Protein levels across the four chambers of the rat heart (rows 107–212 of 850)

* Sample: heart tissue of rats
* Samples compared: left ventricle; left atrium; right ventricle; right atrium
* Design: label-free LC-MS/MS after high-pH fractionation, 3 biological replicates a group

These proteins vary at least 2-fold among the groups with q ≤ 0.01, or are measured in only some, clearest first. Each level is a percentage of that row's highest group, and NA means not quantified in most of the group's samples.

gene	protein_name	left ventricle	left atrium	right ventricle	right atrium
Slc16a1	Monocarboxylate transporter 1	100	16	66	22
Myh6	myosin, heavy chain 6, cardiac muscle, alpha	16	31	100	30
LOC681367	hypothetical protein LOC681367	62	28	100	11
Gpd1	glycerol-3-phosphate dehydrogenase 1 (soluble)	81	23	100	15
Gmpr2	guanosine monophosphate reductase 2	11	100	33	77
Impa2	inositol (myo)-1(or 4)-monophosphatase 2	100	18	97	22
Prph	peripherin	9	100	17	39
Clic3	chloride intracellular channel 3	NA	93	10	100
Kcnj5	G protein-activated inward rectifier potassium channel 4	21	82	16	100
Chchd7	coiled-coil-helix-coiled-coil-helix domain containing 7	100	NA	73	9
Tpd52l1	tumor protein D52-like 1	26	100	23	74
Pdlim3	PDZ and LIM domain 3	18	80	30	100
Vwa8	von Willebrand factor A domain containing 8	100	28	77	26
RGD1303003	homolog of zebrafish ES1	84	28	100	26
Plvap	Plasmalemma vesicle-associated protein	NA	67	13	100
Hmgcl	3-hydroxymethyl-3-methylglutaryl-CoA lyase	89	27	100	25
Hadh	Hydroxyacyl-coenzyme A dehydrogenase, mitochondrial	80	29	100	29
Nexn	nexilin (F actin binding protein)	24	94	68	100
Htra2	HtrA serine peptidase 2	100	29	81	26
Msln	mesothelin	NA	64	10	100
Gng2	guanine nucleotide binding protein (G protein), gamma 2	14	75	12	100
Myh3	myosin, heavy chain 3, skeletal muscle, embryonic	16	NA	100	NA
Eps8	epidermal growth factor receptor pathway substrate 8	21	100	36	97
Col6a3	collagen, type VI, alpha 3	31	89	33	100
Igfbp5	Insulin-like growth factor-binding protein 5	9	100	18	69
Bcat2	branched chain amino acid transaminase 2, mitochondrial	67	24	100	29
Phka2	phosphorylase kinase, alpha 2	9	50	11	100
Serhl2	serine hydrolase-like 2	73	10	100	10
Ccdc51	coiled-coil domain containing 51	100	26	87	32
Mrpl10	Large ribosomal subunit protein uL10m	99	32	100	28
Sema7a	semaphorin 7A, GPI membrane anchor	100	11	26	14
Efhd2	EF-hand domain-containing protein D2	25	99	41	100
Ndufa3	similar to NADH-ubiquinone oxidoreductase B9 subunit (Complex I-B9) (CI-B9)	100	19	40	13
Cobl	Protein cordon-bleu	22	100	33	99
Krt19	Keratin, type I cytoskeletal 19	15	88	28	100
Rtn4ip1	reticulon 4 interacting protein 1	100	28	85	29
Rpl3	ribosomal protein L3	31	100	33	100
Ptges2	prostaglandin E synthase 2	100	28	77	29
Acsf2	Medium-chain acyl-CoA ligase ACSF2, mitochondrial	100	31	92	26
Ak4	adenylate kinase 4	100	27	91	23
Ndrg2	NDRG family member 2	87	24	100	24
Flii	flightless I homolog (Drosophila)	22	99	54	100
Slc27a1	solute carrier family 27 (fatty acid transporter), member 1	100	29	85	32
Bckdha	branched chain ketoacid dehydrogenase E1, alpha polypeptide	100	29	88	32
Sacs	sacsin molecular chaperone	96	34	100	20
Ndufaf3	NADH dehydrogenase [ubiquinone] 1 alpha subcomplex assembly factor 3	97	23	100	24
Ndufa10	NADH dehydrogenase (ubiquinone) 1 alpha subcomplex 10	100	28	65	24
Dgat1	diacylglycerol O-acyltransferase 1	100	16	34	NA
Col6a2	collagen, type VI, alpha 2	27	92	35	100
Hadhb	Trifunctional enzyme subunit beta, mitochondrial	100	37	91	33
Atp5mpl	ATP synthase subunit ATP5MPL, mitochondrial	39	12	100	12
Cyth1	Cytohesin-1	97	28	100	27
Bsg	Basigin	100	23	95	28
Echs1	Enoyl-CoA hydratase, mitochondrial	100	31	96	34
Sdhc	succinate dehydrogenase complex, subunit C, integral membrane protein	100	18	74	23
Opa1	optic atrophy 1	100	38	95	32
Epb41l3	erythrocyte membrane protein band 4.1-like 3	26	90	45	100
Ppif	peptidylprolyl isomerase F	100	35	80	31
Timm44	translocase of inner mitochondrial membrane 44 homolog (yeast)	100	32	77	29
Grpel1	GrpE protein homolog 1, mitochondrial	90	36	100	26
Fhl2	Four and a half LIM domains protein 2	39	20	100	18
Acot13	acyl-CoA thioesterase 13	64	30	100	21
Cbr1	carbonyl reductase	76	29	100	24
Mfap2	microfibrillar-associated protein 2	18	78	18	100
Hsd17b10	hydroxysteroid (17-beta) dehydrogenase 10	91	34	100	36
Tmed3	transmembrane emp24 protein transport domain containing 3	NA	98	16	100
Dhrs7c	Dehydrogenase/reductase SDR family member 7C	100	31	68	31
Ndufb8	NADH dehydrogenase (ubiquinone) 1 beta subcomplex 8	100	17	30	10
Cs	citrate synthase	100	36	99	38
Cox5a	cytochrome c oxidase, subunit Va	100	30	82	26
Gnb3	Guanine nucleotide-binding protein G(I)/G(S)/G(T) subunit beta-3	100	20	92	18
Kcnj11	ATP-sensitive inward rectifier potassium channel 11	100	26	78	17
Acsf3	acyl-CoA synthetase family member 3	100	33	99	34
Sirt5	NAD-dependent protein deacylase sirtuin-5, mitochondrial	100	30	93	28
Mlycd	Malonyl-CoA decarboxylase, mitochondrial	97	29	100	40
Col6a1	collagen, type VI, alpha 1	30	86	36	100
Phb1	Prohibitin 1	100	33	85	38
Alcam	activated leukocyte cell adhesion molecule	21	100	26	68
Nnt	nicotinamide nucleotide transhydrogenase	100	29	64	31
Fgl2	fibrinogen-like 2	11	100	22	37
Pcyt2	phosphate cytidylyltransferase 2, ethanolamine	95	30	100	32
Sdr39u1	short chain dehydrogenase/reductase family 39U, member 1	100	30	81	33
Myoz2	myozenin 2	20	100	23	65
Tmem143	transmembrane protein 143	100	25	61	22
Ndufc1	NADH dehydrogenase (ubiquinone) 1, subcomplex unknown, 1	37	12	100	17
Nucb2	nucleobindin 2	32	100	33	97
Mrpl55	mitochondrial ribosomal protein L55	100	20	61	26
Mrps21	mitochondrial ribosomal protein S21	100	24	64	33
Cox5b	cytochrome c oxidase subunit Vb	84	18	100	22
Phldb1	pleckstrin homology-like domain, family B, member 1	100	34	99	41
Adssl1	adenylosuccinate synthase like 1	96	35	100	36
Ndufb6	NADH dehydrogenase (ubiquinone) 1 beta subcomplex, 6	100	16	46	17
Slc4a3	solute carrier family 4 (anion exchanger), member 3	100	26	22	16
Atp5mg	ATP synthase F(0) complex subunit g, mitochondrial	98	36	100	34
Fam162a	family with sequence similarity 162, member A	93	22	100	22
Cmc2	C-x(9)-C motif containing 2	100	22	93	24
Ndufb11	NADH dehydrogenase (ubiquinone) 1 beta subcomplex, 11	100	24	58	22
Abcb9	ABC-type oligopeptide transporter ABCB9	28	100	27	100
Tmem65	transmembrane protein 65	100	30	96	27
Mrrf	Ribosome-recycling factor, mitochondrial	95	30	100	31
Got2	glutamic-oxaloacetic transaminase 2, mitochondrial	85	34	100	36
Pdlim4	PDZ and LIM domain 4	19	94	44	100
Mt-co1	Cytochrome c oxidase subunit 1	100	30	30	21
Cacnb2	calcium channel, voltage-dependent, beta 2 subunit	100	32	77	34
Pam16	presequence translocase-associated motor 16 homolog (S. cerevisiae)	100	23	82	42
Mybpc3	myosin binding protein C, cardiac	86	37	100	34